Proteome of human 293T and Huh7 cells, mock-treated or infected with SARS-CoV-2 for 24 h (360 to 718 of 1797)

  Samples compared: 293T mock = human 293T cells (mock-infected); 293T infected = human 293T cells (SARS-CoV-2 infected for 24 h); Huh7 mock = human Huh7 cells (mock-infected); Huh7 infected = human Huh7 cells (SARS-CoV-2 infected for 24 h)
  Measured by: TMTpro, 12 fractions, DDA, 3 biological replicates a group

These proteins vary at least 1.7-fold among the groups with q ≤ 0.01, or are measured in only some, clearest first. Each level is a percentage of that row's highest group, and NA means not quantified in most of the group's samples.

gene,accession,matched species,293T mock,293T infected,Huh7 mock,Huh7 infected
NRCAM,Q92823,Homo sapiens,36,35,89,100
EPHA2,P29317,Homo sapiens,34,34,100,87
MTUS1,Q9ULD2,Homo sapiens,38,38,83,100
SCP2,P22307,Homo sapiens,37,36,100,95
RHPN2,Q8IUC4,Homo sapiens,34,33,94,100
YWHAE,P62258,Homo sapiens,96,100,35,36
LEF1,Q9UJU2,Homo sapiens,95,100,28,27
CALD1,Q05682,Homo sapiens,40,38,95,100
CHST13,Q8NET6,Homo sapiens,32,35,100,95
PGK1,P00558,Homo sapiens,96,100,32,34
ALDH2,P05091,Homo sapiens,37,36,100,100
ZDHHC5,Q9C0B5,Homo sapiens,38,38,100,99
TSC22D3,Q99576,Homo sapiens,100,93,32,33
NME4,O00746,Homo sapiens,100,98,35,34
NUDT10,Q8NFP7,Homo sapiens,86,100,32,30
ACADVL,P49748,Homo sapiens,38,37,100,99
PIN4,Q9Y237,Homo sapiens,95,100,36,35
HIRIP3,Q9BW71,Homo sapiens,98,100,36,36
THEM6,Q8WUY1,Homo sapiens,100,90,35,32
CRYZ,Q08257,Homo sapiens,40,39,100,98
BRD2,P25440,Homo sapiens,95,100,38,39
BPHL,Q86WA6,Homo sapiens,40,36,100,90
TMEM120A,Q9BXJ8,Homo sapiens,38,37,100,89
EPHA7,Q15375,Homo sapiens,100,97,35,35
SERPINE1,P05121,Homo sapiens,37,36,100,98
SARS1,P49591,Homo sapiens,97,100,37,37
SPATS2L,Q9NUQ6,Homo sapiens,39,39,99,100
SERPINA6,P08185,Homo sapiens,30,35,100,91
FNDC3B,Q53EP0,Homo sapiens,36,37,100,97
FTH1,P02794,Homo sapiens,34,30,93,100
CTSB,P07858,Homo sapiens,37,34,100,97
FRRS1,Q6ZNA5,Homo sapiens,33,37,100,94
LGALS8,O00214,Homo sapiens,29,26,100,91
EPCAM,P16422,Homo sapiens,32,31,99,100
SAV1,Q9H4B6,Homo sapiens,100,94,27,27
PNMA2,Q9UL42,Homo sapiens,100,91,30,32
MYO1B,O43795,Homo sapiens,36,35,100,98
CD63,P08962,Homo sapiens,35,33,100,99
FAR1,Q8WVX9,Homo sapiens,100,97,40,39
ATP2B2,Q01814,Homo sapiens,34,33,100,91
AGXT,P21549,Homo sapiens,35,36,100,96
POR,P16435,Homo sapiens,35,36,100,100
HM13,Q8TCT9,Homo sapiens,39,35,100,84
NEFL,P07196,Homo sapiens,100,100,36,35
PLEKHA6,Q9Y2H5,Homo sapiens,36,34,100,98
MTHFD1,P11586,Homo sapiens,98,100,37,38
MEX3B,Q6ZN04,Homo sapiens,98,100,34,37
ACYP1,P07311,Homo sapiens,89,100,36,36
TMOD1,P28289,Homo sapiens,100,100,33,35
ZNF503,Q96F45,Homo sapiens,100,100,38,38
SIRPA,P78324,Homo sapiens,38,38,100,97
ENPP4,Q9Y6X5,Homo sapiens,96,100,33,35
MAP7D2,Q96T17,Homo sapiens,39,36,98,100
PCDHB2,Q9Y5E7,Homo sapiens,26,29,100,95
CSRP2,Q16527,Homo sapiens,100,96,37,40
ZNF444,Q8N0Y2,Homo sapiens,35,36,100,99
ASPH,Q12797,Homo sapiens,38,37,100,100
SLC43A1,O75387,Homo sapiens,37,36,99,100
SERPINB1,P30740,Homo sapiens,38,38,91,100
DUSP9,Q99956,Homo sapiens,41,40,100,99
KIFBP,Q96EK5,Homo sapiens,100,99,37,39
SATB2,Q9UPW6,Homo sapiens,98,100,34,36
AAMDC,Q9H7C9,Homo sapiens,94,100,34,36
ACSS2,Q9NR19,Homo sapiens,40,39,100,94
SLC25A6,P12236,Homo sapiens,100,100,38,36
CYBA,P13498,Homo sapiens,39,39,100,100
ADISSP,Q9GZN8,Homo sapiens,100,97,38,38
PDIA5,Q14554,Homo sapiens,37,37,100,100
CBR1,P16152,Homo sapiens,94,100,36,36
LIN28B,Q6ZN17,Homo sapiens,41,41,100,100
MAFF,Q9ULX9,Homo sapiens,36,37,100,95
FSTL1,Q12841,Homo sapiens,100,97,37,34
FHL2,Q14192,Homo sapiens,100,100,39,38
SERINC3,Q13530,Homo sapiens,41,38,100,87
RPS4Y1,P22090,Homo sapiens,91,100,29,33
OSTC,Q9NRP0,Homo sapiens,36,36,100,92
BIN1,O00499,Homo sapiens,40,37,100,100
SUMO2,P61956,Homo sapiens,90,100,36,40
FAM114A1,Q8IWE2,Homo sapiens,39,40,97,100
DPYSL3,Q14195,Homo sapiens,100,98,39,41
RWDD4,Q6NW29,Homo sapiens,91,100,34,35
SSR1,P43307,Homo sapiens,38,38,98,100
SLC30A1,Q9Y6M5,Homo sapiens,39,41,100,97
LASP1,Q14847,Homo sapiens,38,41,93,100
ABR,Q12979,Homo sapiens,100,98,31,33
CADM1,Q9BY67,Homo sapiens,100,99,41,44
SDC4,P31431,Homo sapiens,35,34,84,100
AIFM2,Q9BRQ8,Homo sapiens,35,35,92,100
PLXND1,Q9Y4D7,Homo sapiens,32,36,100,91
ABHD15,Q6UXT9,Homo sapiens,38,36,100,92
ERBB3,P21860,Homo sapiens,38,42,100,95
CD47,Q08722,Homo sapiens,100,96,41,41
SMARCA1,P28370,Homo sapiens,40,39,98,100
ECH1,Q13011,Homo sapiens,37,36,100,96
AGXT2,Q9BYV1,Homo sapiens,39,41,100,100
CA5A,P35218,Homo sapiens,29,28,100,94
ASRGL1,Q7L266,Homo sapiens,99,100,41,42
ABCD3,P28288,Homo sapiens,41,39,100,97
PSMD10,O75832,Homo sapiens,100,97,38,40
TP53,P04637,Homo sapiens,97,100,37,36
EFNB2,P52799,Homo sapiens,92,100,36,32
ITGAV,P06756,Homo sapiens,42,41,96,100
TFR2,Q9UP52,Homo sapiens,40,39,95,100
PFKP,Q01813,Homo sapiens,100,100,42,40
IL1RAP,Q9NPH3,Homo sapiens,38,38,100,99
TMEM63A,O94886,Homo sapiens,37,39,100,98
DDOST,P39656,Homo sapiens,38,37,100,97
TGM2,P21980,Homo sapiens,40,40,80,100
HNF1A,P20823,Homo sapiens,38,39,100,99
ARHGAP5,Q13017,Homo sapiens,41,41,98,100
SLC35B3,Q9H1N7,Homo sapiens,39,36,100,93
SMPDL3A,Q92484,Homo sapiens,38,39,100,92
ITGA1,P56199,Homo sapiens,39,38,97,100
FOXA2,Q9Y261,Homo sapiens,35,33,100,89
DCUN1D3,Q8IWE4,Homo sapiens,37,39,97,100
PLOD3,O60568,Homo sapiens,43,40,100,97
TRAM1,Q15629,Homo sapiens,43,41,100,95
SYNGR1,O43759,Homo sapiens,96,100,33,35
HSPA4L,O95757,Homo sapiens,96,100,42,42
CTSC,P53634,Homo sapiens,38,37,100,94
FSD1,Q9BTV5,Homo sapiens,91,100,37,36
MDK,P21741,Homo sapiens,32,37,100,98
PYGL,P06737,Homo sapiens,99,100,39,40
PLA2G4A,P47712,Homo sapiens,100,95,35,38
PDLIM5,Q96HC4,Homo sapiens,41,42,100,100
SLC25A1,P53007,Homo sapiens,33,35,100,94
FRK,P42685,Homo sapiens,35,38,100,98
ARHGAP10,A1A4S6,Homo sapiens,100,98,40,35
PCDH7,O60245,Homo sapiens,100,97,37,36
TNS3,Q68CZ2,Homo sapiens,42,43,93,100
ZNF141,Q15928,Homo sapiens,26,25,100,92
HDDC2,Q7Z4H3,Homo sapiens,89,100,32,31
RPRD1A,Q96P16,Homo sapiens,93,100,38,39
PRPS1,P60891,Homo sapiens,91,100,35,39
TMEM109,Q9BVC6,Homo sapiens,38,38,100,100
LPCAT1,Q8NF37,Homo sapiens,100,94,43,43
LPGAT1,Q92604,Homo sapiens,41,41,100,96
PCK2,Q16822,Homo sapiens,42,42,100,97
SDF2,Q99470,Homo sapiens,40,40,100,98
ADIPOR1,Q96A54,Homo sapiens,36,35,100,96
EPS8L3,Q8TE67,Homo sapiens,40,40,93,100
NCEH1,Q6PIU2,Homo sapiens,41,40,100,100
RPN1,P04843,Homo sapiens,37,37,100,97
TNFAIP2,Q03169,Homo sapiens,37,36,92,100
SEPTIN8,Q92599,Homo sapiens,98,100,40,45
CYB5A,P00167,Homo sapiens,43,38,99,100
RADX,Q6NSI4,Homo sapiens,99,100,42,42
FH,P07954,Homo sapiens,42,43,100,96
PLCH1,Q4KWH8,Homo sapiens,38,38,100,95
PODXL,O00592,Homo sapiens,100,98,44,43
VAPA,Q9P0L0,Homo sapiens,43,40,100,95
ARSL,P51690,Homo sapiens,34,36,100,94
ITGB1,P05556,Homo sapiens,41,39,98,100
LSS,P48449,Homo sapiens,42,41,100,92
CIB1,Q99828,Homo sapiens,42,41,100,100
FADS1,O60427,Homo sapiens,41,40,100,95
SERPINB9,P50453,Homo sapiens,45,40,98,100
SCD,O00767,Homo sapiens,33,39,100,88
ABAT,P80404,Homo sapiens,40,38,100,95
ERGIC1,Q969X5,Homo sapiens,42,42,99,100
ENPP1,P22413,Homo sapiens,44,41,100,99
ACBD5,Q5T8D3,Homo sapiens,43,42,100,94
IL6ST,P40189,Homo sapiens,37,36,87,100
SOX2,P48431,Homo sapiens,68,100,23,20
PLXNB1,O43157,Homo sapiens,39,45,100,99
MID1,O15344,Homo sapiens,98,100,40,41
RAB5A,P20339,Homo sapiens,45,43,100,94
MLEC,Q14165,Homo sapiens,45,41,97,100
MAGED2,Q9UNF1,Homo sapiens,97,100,41,42
GSTM3,P21266,Homo sapiens,99,100,39,39
DNMT3A,Q9Y6K1,Homo sapiens,43,42,100,99
FRAS1,Q86XX4,Homo sapiens,43,40,98,100
ANO6,Q4KMQ2,Homo sapiens,42,42,100,96
ENSA,O43768,Homo sapiens,84,100,36,39
CRABP2,P29373,Homo sapiens,89,100,31,29
EIF2AK2,P19525,Homo sapiens,100,98,43,45
RNF128,Q8TEB7,Homo sapiens,44,41,100,95
ERP29,P30040,Homo sapiens,42,41,100,99
DNAJB11,Q9UBS4,Homo sapiens,43,40,100,97
GCHFR,P30047,Homo sapiens,39,37,97,100
GSTM2,P28161,Homo sapiens,100,93,39,40
GLYCTK,Q8IVS8,Homo sapiens,39,40,100,96
BRWD3,Q6RI45,Homo sapiens,100,96,37,33
MINDY3,Q9H8M7,Homo sapiens,92,100,37,37
TRAPPC8,Q9Y2L5,Homo sapiens,99,100,42,44
NOL4L,Q96MY1,Homo sapiens,34,33,100,97
HOXB9,P17482,Homo sapiens,100,100,35,35
GPHN,Q9NQX3,Homo sapiens,100,98,40,40
SLC30A7,Q8NEW0,Homo sapiens,38,36,100,99
SYNPO,Q8N3V7,Homo sapiens,40,37,87,100
HSD17B4,P51659,Homo sapiens,40,39,100,94
IFT52,Q9Y366,Homo sapiens,100,88,30,27
DPCD,Q9BVM2,Homo sapiens,100,95,39,39
PSMG3,Q9BT73,Homo sapiens,96,100,37,35
ABHD12,Q8N2K0,Homo sapiens,44,44,100,95
SH3GLB2,Q9NR46,Homo sapiens,100,96,40,40
ACY1,Q03154,Homo sapiens,41,41,100,95
PDE3A,Q14432,Homo sapiens,37,35,100,95
RBM23,Q86U06,Homo sapiens,100,98,41,43
AIF1L,Q9BQI0,Homo sapiens,100,100,39,40
ABCE1,P61221,Homo sapiens,100,99,41,42
NAA10,P41227,Homo sapiens,100,100,42,43
PROCR,Q9UNN8,Homo sapiens,99,100,38,36
LRRC8D,Q7L1W4,Homo sapiens,43,41,100,92
ADAM9,Q13443,Homo sapiens,42,41,100,99
TM9SF4,Q92544,Homo sapiens,44,42,100,98
EPHX1,P07099,Homo sapiens,43,42,100,95
KIFC3,Q9BVG8,Homo sapiens,42,44,100,96
NPTN,Q9Y639,Homo sapiens,40,38,100,98
GUSB,P08236,Homo sapiens,46,43,100,94
PKN1,Q16512,Homo sapiens,96,100,44,45
CAT,P04040,Homo sapiens,43,41,100,98
ABCD1,P33897,Homo sapiens,42,41,89,100
TGOLN2,O43493,Homo sapiens,40,40,99,100
TGFBR2,P37173,Homo sapiens,40,42,100,97
ELOA,Q14241,Homo sapiens,100,100,44,41
GPR180,Q86V85,Homo sapiens,100,99,42,42
TSPAN18,Q96SJ8,Homo sapiens,37,39,100,99
MAP7,Q14244,Homo sapiens,100,98,36,37
CCPG1,Q9ULG6,Homo sapiens,43,43,100,97
SOX13,Q9UN79,Homo sapiens,38,38,95,100
GGCX,P38435,Homo sapiens,40,39,100,92
TRIP13,Q15645,Homo sapiens,93,100,38,39
LIN7A,O14910,Homo sapiens,46,43,100,95
PARD3,Q8TEW0,Homo sapiens,44,44,95,100
ATP5MJ,P56378,Homo sapiens,39,35,100,77
CDC123,O75794,Homo sapiens,93,100,41,42
SLC20A2,Q08357,Homo sapiens,43,43,99,100
PCLAF,Q15004,Homo sapiens,100,96,40,46
ALCAM,Q13740,Homo sapiens,44,43,100,100
PRTG,Q2VWP7,Homo sapiens,32,32,100,86
TTC19,Q6DKK2,Homo sapiens,100,94,46,45
PSPH,P78330,Homo sapiens,44,43,98,100
DDAH2,O95865,Homo sapiens,45,46,97,100
DMD,P11532,Homo sapiens,46,45,100,98
DCTPP1,Q9H773,Homo sapiens,100,96,37,39
NT5C3B,Q969T7,Homo sapiens,97,100,40,43
MPI,P34949,Homo sapiens,98,100,42,42
ERLEC1,Q96DZ1,Homo sapiens,43,41,100,98
ORMDL3,Q8N138,Homo sapiens,35,36,100,92
RCC2,Q9P258,Homo sapiens,94,100,43,44
COL26A1,Q96A83,Homo sapiens,37,37,99,100
COCH,O43405,Homo sapiens,45,43,100,91
DPP3,Q9NY33,Homo sapiens,43,44,96,100
ASAH1,Q13510,Homo sapiens,48,45,100,98
IFT56,A0AVF1,Homo sapiens,100,96,36,37
PNKD,Q8N490,Homo sapiens,46,42,100,97
SMIM7,Q9BQ49,Homo sapiens,38,39,90,100
MAP1B,P46821,Homo sapiens,98,100,46,45
NHLRC3,Q5JS37,Homo sapiens,42,44,100,98
MPP7,Q5T2T1,Homo sapiens,100,96,44,44
GJA1,P17302,Homo sapiens,47,45,93,100
CHAC2,Q8WUX2,Homo sapiens,100,98,41,40
NPEPL1,Q8NDH3,Homo sapiens,37,37,91,100
NAPRT,Q6XQN6,Homo sapiens,40,37,96,100
SLC35F2,Q8IXU6,Homo sapiens,100,94,36,37
PRAF2,O60831,Homo sapiens,100,96,40,40
CSRP1,P21291,Homo sapiens,45,45,99,100
MGST2,Q99735,Homo sapiens,43,42,100,91
TAP1,Q03518,Homo sapiens,100,94,41,40
GLG1,Q92896,Homo sapiens,44,41,100,95
ARL8B,Q9NVJ2,Homo sapiens,47,45,98,100
SLC25A3,Q00325,Homo sapiens,43,42,100,93
ZFPM1,Q8IX07,Homo sapiens,41,39,100,98
S100A10,P60903,Homo sapiens,40,44,95,100
PI4K2B,Q8TCG2,Homo sapiens,45,45,99,100
DYNC2H1,Q8NCM8,Homo sapiens,100,96,46,46
PRXL2A,Q9BRX8,Homo sapiens,43,41,100,97
CFAP36,Q96G28,Homo sapiens,100,95,40,42
MCRIP1,C9JLW8,Homo sapiens,93,100,39,43
SDF2L1,Q9HCN8,Homo sapiens,42,42,100,98
SV2A,Q7L0J3,Homo sapiens,99,100,39,48
GNAO1,P09471,Homo sapiens,100,94,42,41
MYO18A,Q92614,Homo sapiens,46,46,97,100
AGRN,O00468,Homo sapiens,42,44,97,100
SUCO,Q9UBS9,Homo sapiens,43,43,100,100
PFAS,O15067,Homo sapiens,93,100,43,45
LCORL,Q8N3X6,Homo sapiens,39,40,100,98
LAMC1,P11047,Homo sapiens,44,44,100,97
HINT2,Q9BX68,Homo sapiens,47,43,100,93
SLC26A6,Q9BXS9,Homo sapiens,41,44,100,93
SQLE,Q14534,Homo sapiens,43,43,100,93
DSN1,Q9H410,Homo sapiens,39,40,100,83
HPCAL4,Q9UM19,Homo sapiens,97,100,36,41
TM9SF1,O15321,Homo sapiens,46,44,100,98
HMGCL,P35914,Homo sapiens,37,43,100,92
RPUSD1,Q9UJJ7,Homo sapiens,98,100,35,37
DCUN1D4,Q92564,Homo sapiens,46,48,95,100
TMEM65,Q6PI78,Homo sapiens,100,93,45,45
DUT,P33316,Homo sapiens,93,100,45,47
EHBP1,Q8NDI1,Homo sapiens,40,40,100,96
GOLGA4,Q13439,Homo sapiens,44,44,85,100
LAMP2,P13473,Homo sapiens,42,46,100,98
HPF1,Q9NWY4,Homo sapiens,93,100,41,42
LMBRD1,Q9NUN5,Homo sapiens,42,42,100,96
HSDL2,Q6YN16,Homo sapiens,45,42,100,97
ENO2,P09104,Homo sapiens,92,100,44,43
UBR7,Q8N806,Homo sapiens,94,100,44,45
HMGCS2,P54868,Homo sapiens,42,44,100,100
SDR39U1,Q9NRG7,Homo sapiens,100,95,45,47
DPYSL5,Q9BPU6,Homo sapiens,94,100,40,40
CD9,P21926,Homo sapiens,100,99,46,44
TARS1,P26639,Homo sapiens,92,100,43,43
C2,P06681,Homo sapiens,47,43,91,100
B4GAT1,O43505,Homo sapiens,49,45,100,98
CD302,Q8IX05,Homo sapiens,40,39,97,100
SUGP2,Q8IX01,Homo sapiens,46,45,100,95
FKBP7,Q9Y680,Homo sapiens,40,40,95,100
RPS6KA1,Q15418,Homo sapiens,100,100,44,45
FCGRT,P55899,Homo sapiens,46,44,100,93
MET,P08581,Homo sapiens,46,44,100,99
MRI1,Q9BV20,Homo sapiens,90,100,43,45
CNN2,Q99439,Homo sapiens,47,46,90,100
ATP2A2,P16615,Homo sapiens,45,44,100,95
GART,P22102,Homo sapiens,94,100,45,44
ABHD16A,O95870,Homo sapiens,47,46,100,96
ANGPTL3,Q9Y5C1,Homo sapiens,45,44,100,94
GPATCH11,Q8N954,Homo sapiens,96,100,44,46
PIN1,Q13526,Homo sapiens,100,100,41,41
CYP4F12,Q9HCS2,Homo sapiens,45,43,100,92
TMEM181,Q9P2C4,Homo sapiens,44,43,100,93
PECAM1,P16284,Homo sapiens,45,45,100,97
TXNDC5,Q8NBS9,Homo sapiens,44,41,100,96
COX20,Q5RI15,Homo sapiens,44,41,100,92
N,P0DTC9,Severe acute respiratory syndrome coronavirus 2,NA,100,NA,49
GLB1L2,Q8IW92,Homo sapiens,99,100,39,37
TTC17,Q96AE7,Homo sapiens,46,44,97,100
SLC38A10,Q9HBR0,Homo sapiens,45,47,100,100
ADGRL2,O95490,Homo sapiens,49,47,100,97
ITGA6,P23229,Homo sapiens,46,45,100,96
SRSF4,Q08170,Homo sapiens,93,100,46,51
ALG3,Q92685,Homo sapiens,39,41,100,93
CYP20A1,Q6UW02,Homo sapiens,46,44,100,93
DNAJC3,Q13217,Homo sapiens,46,44,98,100
SLC7A1,P30825,Homo sapiens,100,96,40,39
DHRS7,Q9Y394,Homo sapiens,44,45,100,99
PDIA3,P30101,Homo sapiens,44,43,100,98
CACNA2D2,Q9NY47,Homo sapiens,100,95,41,42
RNF149,Q8NC42,Homo sapiens,46,44,100,91
YES1,P07947,Homo sapiens,48,45,100,99
HS1BP3,Q53T59,Homo sapiens,94,100,41,42
PPM1E,Q8WY54,Homo sapiens,97,100,40,42
KANK1,Q14678,Homo sapiens,47,47,98,100
MCCC1,Q96RQ3,Homo sapiens,48,47,100,95
CELF2,O95319,Homo sapiens,66,100,25,24
LGALS2,P05162,Homo sapiens,38,42,100,90
LRP1,Q07954,Homo sapiens,48,47,99,100
CANX,P27824,Homo sapiens,45,42,100,97
ESCO1,Q5FWF5,Homo sapiens,83,100,34,30
KDM2A,Q9Y2K7,Homo sapiens,48,48,100,99
PLEKHJ1,Q9NW61,Homo sapiens,40,39,100,95
ATRN,O75882,Homo sapiens,38,43,100,91
CDK4,P11802,Homo sapiens,100,98,46,45
ATP2B1,P20020,Homo sapiens,46,45,100,97
PLCG2,P16885,Homo sapiens,100,96,36,35
TRAM2,Q15035,Homo sapiens,43,41,100,95
CDK5,Q00535,Homo sapiens,93,100,46,47
SYS1,Q8N2H4,Homo sapiens,46,44,100,97
CYP2S1,Q96SQ9,Homo sapiens,100,96,41,43